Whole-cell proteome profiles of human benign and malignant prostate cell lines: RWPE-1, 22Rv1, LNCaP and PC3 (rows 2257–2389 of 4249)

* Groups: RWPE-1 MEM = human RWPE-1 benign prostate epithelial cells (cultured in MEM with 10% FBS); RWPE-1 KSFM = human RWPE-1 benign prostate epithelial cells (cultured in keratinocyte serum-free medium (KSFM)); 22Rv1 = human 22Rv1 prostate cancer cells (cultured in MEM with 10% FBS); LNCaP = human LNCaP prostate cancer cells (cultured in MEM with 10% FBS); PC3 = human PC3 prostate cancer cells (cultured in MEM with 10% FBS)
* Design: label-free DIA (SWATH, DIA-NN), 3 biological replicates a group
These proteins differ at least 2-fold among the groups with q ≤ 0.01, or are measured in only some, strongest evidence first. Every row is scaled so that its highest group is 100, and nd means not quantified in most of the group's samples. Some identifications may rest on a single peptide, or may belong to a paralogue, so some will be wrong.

* MVP, Major vault protein	RWPE-1 MEM = 100, RWPE-1 KSFM = 45, 22Rv1 = 24, LNCaP = 8, PC3 = 15
* CLCN2, Chloride channel protein 2	RWPE-1 MEM = 31, RWPE-1 KSFM = 51, 22Rv1 = 100, LNCaP = 50, PC3 = 42
* WARS2, Tryptophan--tRNA ligase, mitochondrial	RWPE-1 MEM = 44, RWPE-1 KSFM = 46, 22Rv1 = 37, LNCaP = 100, PC3 = 43
* PPP1R3D, Protein phosphatase 1 regulatory subunit 3D	RWPE-1 MEM = 100, RWPE-1 KSFM = 83, 22Rv1 = 30, LNCaP = 60, PC3 = 52
* NOP10, H/ACA ribonucleoprotein complex subunit 3	RWPE-1 MEM = 76, RWPE-1 KSFM = 100, 22Rv1 = 51, LNCaP = 53, PC3 = 30
* UTP18, U3 small nucleolar RNA-associated protein 18 homolog	RWPE-1 MEM = 99, RWPE-1 KSFM = 100, 22Rv1 = 38, LNCaP = 48, PC3 = 66
* PDE4D, 3',5'-cyclic-AMP phosphodiesterase 4D	RWPE-1 MEM = 96, RWPE-1 KSFM = 100, 22Rv1 = 77, LNCaP = 26, PC3 = 40
* SLC25A46, Mitochondrial outer membrane protein SLC25A46	RWPE-1 MEM = 90, RWPE-1 KSFM = 100, 22Rv1 = 29, LNCaP = nd, PC3 = 66
* CIR1, Corepressor interacting with RBPJ 1	RWPE-1 MEM = 100, RWPE-1 KSFM = 72, 22Rv1 = 28, LNCaP = 33, PC3 = 41
* MOGS, Mannosyl-oligosaccharide glucosidase	RWPE-1 MEM = 83, RWPE-1 KSFM = 88, 22Rv1 = 70, LNCaP = 43, PC3 = 100
* RANBP1, Ran-specific GTPase-activating protein	RWPE-1 MEM = 39, RWPE-1 KSFM = 51, 22Rv1 = 100, LNCaP = 95, PC3 = 51
* FAM136A, Protein FAM136A	RWPE-1 MEM = 39, RWPE-1 KSFM = 37, 22Rv1 = 72, LNCaP = 100, PC3 = 64
* FAM177A1, Protein FAM177A1	RWPE-1 MEM = 40, RWPE-1 KSFM = 38, 22Rv1 = 66, LNCaP = 100, PC3 = 100
* MISP, Mitotic interactor and substrate of PLK1	RWPE-1 MEM = 100, RWPE-1 KSFM = 70, 22Rv1 = nd, LNCaP = 24, PC3 = 40
* PEX11B, Peroxisomal membrane protein 11B	RWPE-1 MEM = 47, RWPE-1 KSFM = 44, 22Rv1 = 100, LNCaP = 59, PC3 = 58
* TATDN1, Deoxyribonuclease TATDN1	RWPE-1 MEM = 82, RWPE-1 KSFM = 100, 22Rv1 = 48, LNCaP = 40, PC3 = 54
* DST, Dystonin	RWPE-1 MEM = 49, RWPE-1 KSFM = 100, 22Rv1 = 30, LNCaP = 40, PC3 = 67
* NCOR2, Nuclear receptor corepressor 2	RWPE-1 MEM = 72, RWPE-1 KSFM = 47, 22Rv1 = 42, LNCaP = 52, PC3 = 100
* TMEM43, Transmembrane protein 43	RWPE-1 MEM = 79, RWPE-1 KSFM = 100, 22Rv1 = 79, LNCaP = 47, PC3 = 63
* PRDX2, Peroxiredoxin-2	RWPE-1 MEM = 42, RWPE-1 KSFM = 50, 22Rv1 = 100, LNCaP = 79, PC3 = 57
* CALM1/CALM2/CALM3, Calmodulin-1	RWPE-1 MEM = 72, RWPE-1 KSFM = 100, 22Rv1 = 24, LNCaP = 28, PC3 = 53
* MRPL17, Large ribosomal subunit protein bL17m	RWPE-1 MEM = 45, RWPE-1 KSFM = 63, 22Rv1 = 75, LNCaP = 100, PC3 = 42
* GYS1, Glycogen [starch] synthase, muscle	RWPE-1 MEM = 46, RWPE-1 KSFM = 67, 22Rv1 = 100, LNCaP = 52, PC3 = 86
* GANAB, Neutral alpha-glucosidase AB	RWPE-1 MEM = 48, RWPE-1 KSFM = 59, 22Rv1 = 62, LNCaP = 54, PC3 = 100
* NBAS, NBAS subunit of NRZ tethering complex	RWPE-1 MEM = 39, RWPE-1 KSFM = 52, 22Rv1 = 62, LNCaP = 46, PC3 = 100
* ZFTRAF1, Zinc finger TRAF-type-containing protein 1	RWPE-1 MEM = 50, RWPE-1 KSFM = 44, 22Rv1 = 60, LNCaP = 38, PC3 = 100
* ERCC6L, DNA excision repair protein ERCC-6-like	RWPE-1 MEM = 36, RWPE-1 KSFM = 50, 22Rv1 = 45, LNCaP = 59, PC3 = 100
* ZBTB8OS, Protein archease	RWPE-1 MEM = 40, RWPE-1 KSFM = 49, 22Rv1 = 70, LNCaP = 100, PC3 = 31
* PIP4K2C, Phosphatidylinositol 5-phosphate 4-kinase type-2 gamma	RWPE-1 MEM = 49, RWPE-1 KSFM = 44, 22Rv1 = 100, LNCaP = 51, PC3 = 68
* FCHO2, F-BAR domain only protein 2	RWPE-1 MEM = 100, RWPE-1 KSFM = 70, 22Rv1 = 64, LNCaP = 32, PC3 = 46
* NUDT2, Bis(5'-nucleosyl)-tetraphosphatase [asymmetrical]	RWPE-1 MEM = 32, RWPE-1 KSFM = 32, 22Rv1 = 44, LNCaP = 100, PC3 = 55
* BCAT2, Branched-chain-amino-acid aminotransferase, mitochondrial	RWPE-1 MEM = 64, RWPE-1 KSFM = 70, 22Rv1 = 98, LNCaP = 100, PC3 = 36
* PLPP3, Phospholipid phosphatase 3	RWPE-1 MEM = 31, RWPE-1 KSFM = nd, 22Rv1 = 17, LNCaP = 31, PC3 = 100
* ANKRD52, Serine/threonine-protein phosphatase 6 regulatory ankyrin repeat subunit C	RWPE-1 MEM = 38, RWPE-1 KSFM = nd, 22Rv1 = 66, LNCaP = 31, PC3 = 100
* MAPK12, Mitogen-activated protein kinase 12	RWPE-1 MEM = nd, RWPE-1 KSFM = nd, 22Rv1 = 100, LNCaP = 86, PC3 = 26
* NHLRC2, NHL repeat-containing protein 2	RWPE-1 MEM = 80, RWPE-1 KSFM = 100, 22Rv1 = 78, LNCaP = 55, PC3 = 47
* TMEM33, Transmembrane protein 33	RWPE-1 MEM = 60, RWPE-1 KSFM = 64, 22Rv1 = 60, LNCaP = 100, PC3 = 38
* PSMF1, Proteasome inhibitor PI31 subunit	RWPE-1 MEM = 64, RWPE-1 KSFM = 58, 22Rv1 = 43, LNCaP = 76, PC3 = 100
* PRMT6, Protein arginine N-methyltransferase 6	RWPE-1 MEM = 26, RWPE-1 KSFM = 42, 22Rv1 = 47, LNCaP = 100, PC3 = 32
* NOP16, Nucleolar protein 16	RWPE-1 MEM = 100, RWPE-1 KSFM = 91, 22Rv1 = 51, LNCaP = 90, PC3 = 45
* CD276, CD276 antigen	RWPE-1 MEM = nd, RWPE-1 KSFM = nd, 22Rv1 = 42, LNCaP = 100, PC3 = 29
* AP3M1, AP-3 complex subunit mu-1	RWPE-1 MEM = 76, RWPE-1 KSFM = 75, 22Rv1 = 70, LNCaP = 44, PC3 = 100
* CKM, Creatine kinase M-type	RWPE-1 MEM = 25, RWPE-1 KSFM = 28, 22Rv1 = 100, LNCaP = 85, PC3 = nd
* RAB17, Ras-related protein Rab-17	RWPE-1 MEM = 39, RWPE-1 KSFM = 27, 22Rv1 = 97, LNCaP = 100, PC3 = nd
* CDKAL1, Threonylcarbamoyladenosine tRNA methylthiotransferase	RWPE-1 MEM = 100, RWPE-1 KSFM = 91, 22Rv1 = 71, LNCaP = 36, PC3 = 61
* SLC25A21, Mitochondrial 2-oxodicarboxylate carrier	RWPE-1 MEM = 28, RWPE-1 KSFM = 31, 22Rv1 = 90, LNCaP = 100, PC3 = 90
* C11orf98, Uncharacterized protein C11orf98	RWPE-1 MEM = 84, RWPE-1 KSFM = 66, 22Rv1 = 48, LNCaP = 100, PC3 = 39
* TOMM20, Mitochondrial import receptor subunit TOM20 homolog	RWPE-1 MEM = 48, RWPE-1 KSFM = 52, 22Rv1 = 100, LNCaP = 80, PC3 = 43
* TRIM3, Tripartite motif-containing protein 3	RWPE-1 MEM = 46, RWPE-1 KSFM = 41, 22Rv1 = 55, LNCaP = 94, PC3 = 100
* YME1L1, ATP-dependent zinc metalloprotease YME1L1	RWPE-1 MEM = 100, RWPE-1 KSFM = 79, 22Rv1 = 71, LNCaP = 60, PC3 = 46
* MCM6, DNA replication licensing factor MCM6	RWPE-1 MEM = 92, RWPE-1 KSFM = 72, 22Rv1 = 100, LNCaP = 97, PC3 = 46
* CLTB, Clathrin light chain B	RWPE-1 MEM = 100, RWPE-1 KSFM = 85, 22Rv1 = 33, LNCaP = 31, PC3 = 47
* PLEKHG3, Pleckstrin homology domain-containing family G member 3	RWPE-1 MEM = 100, RWPE-1 KSFM = 49, 22Rv1 = 31, LNCaP = nd, PC3 = 80
* CCNY, Cyclin-Y	RWPE-1 MEM = 50, RWPE-1 KSFM = 49, 22Rv1 = 45, LNCaP = 35, PC3 = 100
* MON2, Protein MON2 homolog	RWPE-1 MEM = 36, RWPE-1 KSFM = 39, 22Rv1 = 100, LNCaP = 59, PC3 = 56
* SCIN, Scinderin	RWPE-1 MEM = 56, RWPE-1 KSFM = 67, 22Rv1 = nd, LNCaP = 31, PC3 = 100
* SLC31A1, High affinity copper uptake protein 1	RWPE-1 MEM = 62, RWPE-1 KSFM = 61, 22Rv1 = 34, LNCaP = 100, PC3 = 33
* EFNA1, Ephrin-A1	RWPE-1 MEM = 61, RWPE-1 KSFM = 41, 22Rv1 = 100, LNCaP = 25, PC3 = nd
* LAMTOR4, Ragulator complex protein LAMTOR4	RWPE-1 MEM = 50, RWPE-1 KSFM = 36, 22Rv1 = 100, LNCaP = 97, PC3 = 53
* SCAMP1, Secretory carrier-associated membrane protein 1	RWPE-1 MEM = 40, RWPE-1 KSFM = 44, 22Rv1 = 82, LNCaP = 100, PC3 = 63
* NME1, Nucleoside diphosphate kinase A	RWPE-1 MEM = 46, RWPE-1 KSFM = 57, 22Rv1 = 66, LNCaP = 95, PC3 = 100
* MRPL16, Large ribosomal subunit protein uL16m	RWPE-1 MEM = 51, RWPE-1 KSFM = 73, 22Rv1 = 98, LNCaP = 100, PC3 = 50
* NOP2, 28S rRNA (cytosine(4447)-C(5))-methyltransferase	RWPE-1 MEM = 81, RWPE-1 KSFM = 100, 22Rv1 = 54, LNCaP = 69, PC3 = 39
* AACS, Acetoacetyl-CoA synthetase	RWPE-1 MEM = 57, RWPE-1 KSFM = 63, 22Rv1 = 100, LNCaP = 73, PC3 = 43
* CPNE7, Copine-7	RWPE-1 MEM = 40, RWPE-1 KSFM = nd, 22Rv1 = 100, LNCaP = 28, PC3 = nd
* FAAH, Fatty-acid amide hydrolase 1	RWPE-1 MEM = nd, RWPE-1 KSFM = nd, 22Rv1 = 30, LNCaP = 100, PC3 = nd
* RASA1, Ras GTPase-activating protein 1	RWPE-1 MEM = 50, RWPE-1 KSFM = 46, 22Rv1 = 39, LNCaP = 58, PC3 = 100
* PLXNA2, Plexin-A2	RWPE-1 MEM = 100, RWPE-1 KSFM = 77, 22Rv1 = 52, LNCaP = 31, PC3 = 46
* PPP4R1, Serine/threonine-protein phosphatase 4 regulatory subunit 1	RWPE-1 MEM = 63, RWPE-1 KSFM = 65, 22Rv1 = 51, LNCaP = 41, PC3 = 100
* ACTR1A, Alpha-centractin	RWPE-1 MEM = 87, RWPE-1 KSFM = 100, 22Rv1 = 49, LNCaP = 45, PC3 = 65
* PIGX, GPI alpha-1,4-mannosyltransferase I, stabilizing subunit	RWPE-1 MEM = 36, RWPE-1 KSFM = 36, 22Rv1 = 100, LNCaP = 89, PC3 = 65
* CHMP4B, Charged multivesicular body protein 4b	RWPE-1 MEM = 100, RWPE-1 KSFM = 51, 22Rv1 = 34, LNCaP = 44, PC3 = 64
* JPT2, Jupiter microtubule associated homolog 2	RWPE-1 MEM = 100, RWPE-1 KSFM = 84, 22Rv1 = 31, LNCaP = 63, PC3 = 30
* PEX10, Peroxisome biogenesis factor 10	RWPE-1 MEM = 30, RWPE-1 KSFM = 34, 22Rv1 = 100, LNCaP = 66, PC3 = nd
* TRIM28, Transcription intermediary factor 1-beta	RWPE-1 MEM = 47, RWPE-1 KSFM = 50, 22Rv1 = 88, LNCaP = 100, PC3 = 73
* GBP2, Guanylate-binding protein 2	RWPE-1 MEM = 69, RWPE-1 KSFM = 28, 22Rv1 = nd, LNCaP = nd, PC3 = 100
* SMDT1, Essential MCU regulator, mitochondrial	RWPE-1 MEM = 100, RWPE-1 KSFM = 97, 22Rv1 = 43, LNCaP = 34, PC3 = 30
* LUC7L2, Putative RNA-binding protein Luc7-like 2	RWPE-1 MEM = 46, RWPE-1 KSFM = 52, 22Rv1 = 100, LNCaP = 71, PC3 = 40
* CHEK2, Serine/threonine-protein kinase Chk2	RWPE-1 MEM = 35, RWPE-1 KSFM = 46, 22Rv1 = 100, LNCaP = 86, PC3 = 39
* GLS, Glutaminase kidney isoform, mitochondrial	RWPE-1 MEM = 46, RWPE-1 KSFM = 47, 22Rv1 = 100, LNCaP = 76, PC3 = 68
* C19orf47, Uncharacterized protein C19orf47	RWPE-1 MEM = 63, RWPE-1 KSFM = 100, 22Rv1 = 25, LNCaP = 37, PC3 = 20
* VPS18, Vacuolar protein sorting-associated protein 18 homolog	RWPE-1 MEM = 54, RWPE-1 KSFM = 52, 22Rv1 = 54, LNCaP = 42, PC3 = 100
* RBM39, RNA-binding protein 39	RWPE-1 MEM = 100, RWPE-1 KSFM = 85, 22Rv1 = 67, LNCaP = 70, PC3 = 41
* MRPL49, Large ribosomal subunit protein mL49	RWPE-1 MEM = 54, RWPE-1 KSFM = 70, 22Rv1 = 100, LNCaP = 94, PC3 = 38
* SLTM, SAFB-like transcription modulator	RWPE-1 MEM = 87, RWPE-1 KSFM = 100, 22Rv1 = 41, LNCaP = 50, PC3 = 46
* DCP1A, mRNA-decapping enzyme 1A	RWPE-1 MEM = 41, RWPE-1 KSFM = 43, 22Rv1 = 100, LNCaP = 88, PC3 = 69
* PTGES2, Prostaglandin E synthase 2	RWPE-1 MEM = 71, RWPE-1 KSFM = 77, 22Rv1 = 75, LNCaP = 100, PC3 = 40
* BTF3, Transcription factor BTF3	RWPE-1 MEM = 100, RWPE-1 KSFM = 79, 22Rv1 = 64, LNCaP = 48, PC3 = 41
* CCDC127, Coiled-coil domain-containing protein 127	RWPE-1 MEM = 39, RWPE-1 KSFM = 44, 22Rv1 = 40, LNCaP = 55, PC3 = 100
* UFC1, Ubiquitin-fold modifier-conjugating enzyme 1	RWPE-1 MEM = 56, RWPE-1 KSFM = 44, 22Rv1 = 100, LNCaP = 47, PC3 = 69
* CAPZB, F-actin-capping protein subunit beta	RWPE-1 MEM = 91, RWPE-1 KSFM = 88, 22Rv1 = 86, LNCaP = 47, PC3 = 100
* TMEM115, Transmembrane protein 115	RWPE-1 MEM = 36, RWPE-1 KSFM = 35, 22Rv1 = 75, LNCaP = 48, PC3 = 100
* LIMS1, LIM and senescent cell antigen-like-containing domain protein 1	RWPE-1 MEM = 76, RWPE-1 KSFM = 80, 22Rv1 = nd, LNCaP = 29, PC3 = 100
* SAP18, Histone deacetylase complex subunit SAP18	RWPE-1 MEM = 100, RWPE-1 KSFM = 95, 22Rv1 = 58, LNCaP = 46, PC3 = 38
* MPRIP, Myosin phosphatase Rho-interacting protein	RWPE-1 MEM = 100, RWPE-1 KSFM = 63, 22Rv1 = 49, LNCaP = 42, PC3 = 97
* MAP4K3, Mitogen-activated protein kinase kinase kinase kinase 3	RWPE-1 MEM = 38, RWPE-1 KSFM = 26, 22Rv1 = 38, LNCaP = 21, PC3 = 100
* DDX60, Probable ATP-dependent RNA helicase DDX60	RWPE-1 MEM = 90, RWPE-1 KSFM = 39, 22Rv1 = nd, LNCaP = 32, PC3 = 100
* CBL, E3 ubiquitin-protein ligase CBL	RWPE-1 MEM = 66, RWPE-1 KSFM = 66, 22Rv1 = 54, LNCaP = 37, PC3 = 100
* ASNS, Asparagine synthetase [glutamine-hydrolyzing]	RWPE-1 MEM = 66, RWPE-1 KSFM = 57, 22Rv1 = 79, LNCaP = 100, PC3 = 48
* ABHD3, Phospholipase ABHD3	RWPE-1 MEM = 18, RWPE-1 KSFM = nd, 22Rv1 = 91, LNCaP = nd, PC3 = 100
* RRP8, Ribosomal RNA-processing protein 8	RWPE-1 MEM = 75, RWPE-1 KSFM = 100, 22Rv1 = 35, LNCaP = 55, PC3 = 52
* ATP5F1A, ATP synthase F(1) complex subunit alpha, mitochondrial	RWPE-1 MEM = 64, RWPE-1 KSFM = 74, 22Rv1 = 91, LNCaP = 100, PC3 = 49
* MTIF2, Translation initiation factor IF-2, mitochondrial	RWPE-1 MEM = 85, RWPE-1 KSFM = 100, 22Rv1 = 44, LNCaP = 60, PC3 = 84
* C19orf53, Leydig cell tumor 10 kDa protein homolog	RWPE-1 MEM = 100, RWPE-1 KSFM = 71, 22Rv1 = 49, LNCaP = 26, PC3 = 44
* EPS8L1, Epidermal growth factor receptor kinase substrate 8-like protein 1	RWPE-1 MEM = 76, RWPE-1 KSFM = 31, 22Rv1 = 100, LNCaP = nd, PC3 = 46
* PSME4, Proteasome activator complex subunit 4	RWPE-1 MEM = 43, RWPE-1 KSFM = 39, 22Rv1 = 76, LNCaP = 74, PC3 = 100
* SLC44A1, Choline transporter-like protein 1	RWPE-1 MEM = 100, RWPE-1 KSFM = 100, 22Rv1 = 73, LNCaP = 51, PC3 = 40
* FBXO38, F-box only protein 38	RWPE-1 MEM = 81, RWPE-1 KSFM = 86, 22Rv1 = 30, LNCaP = 100, PC3 = 59
* FLOT1, Flotillin-1	RWPE-1 MEM = 38, RWPE-1 KSFM = 37, 22Rv1 = 95, LNCaP = 100, PC3 = 87
* HNRNPA2B1, Heterogeneous nuclear ribonucleoproteins A2/B1	RWPE-1 MEM = 82, RWPE-1 KSFM = 100, 22Rv1 = 65, LNCaP = 43, PC3 = 47
* MED4, Mediator of RNA polymerase II transcription subunit 4	RWPE-1 MEM = 74, RWPE-1 KSFM = 20, 22Rv1 = 100, LNCaP = 69, PC3 = 76
* PRKG1, cGMP-dependent protein kinase 1	RWPE-1 MEM = 100, RWPE-1 KSFM = 41, 22Rv1 = 24, LNCaP = 43, PC3 = 27
* FN3K, Fructosamine-3-kinase	RWPE-1 MEM = nd, RWPE-1 KSFM = nd, 22Rv1 = 100, LNCaP = 42, PC3 = 80
* YWHAZ, 14-3-3 protein zeta/delta	RWPE-1 MEM = 78, RWPE-1 KSFM = 76, 22Rv1 = 70, LNCaP = 41, PC3 = 100
* RETREG2, Reticulophagy regulator 2	RWPE-1 MEM = 39, RWPE-1 KSFM = 33, 22Rv1 = 56, LNCaP = 27, PC3 = 100
* AKT2, RAC-beta serine/threonine-protein kinase	RWPE-1 MEM = 43, RWPE-1 KSFM = 42, 22Rv1 = 100, LNCaP = 92, PC3 = 78
* CDC5L, Cell division cycle 5-like protein	RWPE-1 MEM = 99, RWPE-1 KSFM = 100, 22Rv1 = 74, LNCaP = 48, PC3 = 60
* ERP29, Endoplasmic reticulum resident protein 29	RWPE-1 MEM = 45, RWPE-1 KSFM = 45, 22Rv1 = 100, LNCaP = 66, PC3 = 52
* ZNF318, Zinc finger protein 318	RWPE-1 MEM = 86, RWPE-1 KSFM = 100, 22Rv1 = 58, LNCaP = 34, PC3 = 72
* CTR9, RNA polymerase-associated protein CTR9 homolog	RWPE-1 MEM = 87, RWPE-1 KSFM = 80, 22Rv1 = 100, LNCaP = 93, PC3 = 46
* TRAPPC11, Trafficking protein particle complex subunit 11	RWPE-1 MEM = 37, RWPE-1 KSFM = 40, 22Rv1 = 100, LNCaP = 72, PC3 = 47
* KIF1B, Kinesin-like protein KIF1B	RWPE-1 MEM = 80, RWPE-1 KSFM = 69, 22Rv1 = 40, LNCaP = 33, PC3 = 100
* RCC1, Regulator of chromosome condensation	RWPE-1 MEM = 71, RWPE-1 KSFM = 100, 22Rv1 = 42, LNCaP = 58, PC3 = 41
* LETMD1, LETM1 domain-containing protein 1	RWPE-1 MEM = 41, RWPE-1 KSFM = 48, 22Rv1 = 82, LNCaP = 100, PC3 = 46
* DDX50, ATP-dependent RNA helicase DDX50	RWPE-1 MEM = 76, RWPE-1 KSFM = 100, 22Rv1 = 57, LNCaP = 48, PC3 = 37
* BRD3, Bromodomain-containing protein 3	RWPE-1 MEM = 93, RWPE-1 KSFM = 100, 22Rv1 = 37, LNCaP = 42, PC3 = 44
* EEFSEC, Selenocysteine-specific elongation factor	RWPE-1 MEM = 60, RWPE-1 KSFM = 71, 22Rv1 = 100, LNCaP = 68, PC3 = 41
* TMEM104, Transmembrane protein 104	RWPE-1 MEM = 48, RWPE-1 KSFM = 49, 22Rv1 = nd, LNCaP = 34, PC3 = 100
* OSBPL1A, Oxysterol-binding protein-related protein 1	RWPE-1 MEM = 33, RWPE-1 KSFM = 35, 22Rv1 = 64, LNCaP = 75, PC3 = 100
* GMFB, Glia maturation factor beta	RWPE-1 MEM = 53, RWPE-1 KSFM = 46, 22Rv1 = 62, LNCaP = 70, PC3 = 100
* TRMT1, tRNA (guanine(26)-N(2))-dimethyltransferase	RWPE-1 MEM = 81, RWPE-1 KSFM = 100, 22Rv1 = 41, LNCaP = 82, PC3 = 98
* PPP2R5B, Serine/threonine-protein phosphatase 2A 56 kDa regulatory subunit beta isoform	RWPE-1 MEM = 26, RWPE-1 KSFM = 30, 22Rv1 = 34, LNCaP = 33, PC3 = 100
* CCDC47, PAT complex subunit CCDC47	RWPE-1 MEM = 67, RWPE-1 KSFM = 69, 22Rv1 = 48, LNCaP = 94, PC3 = 100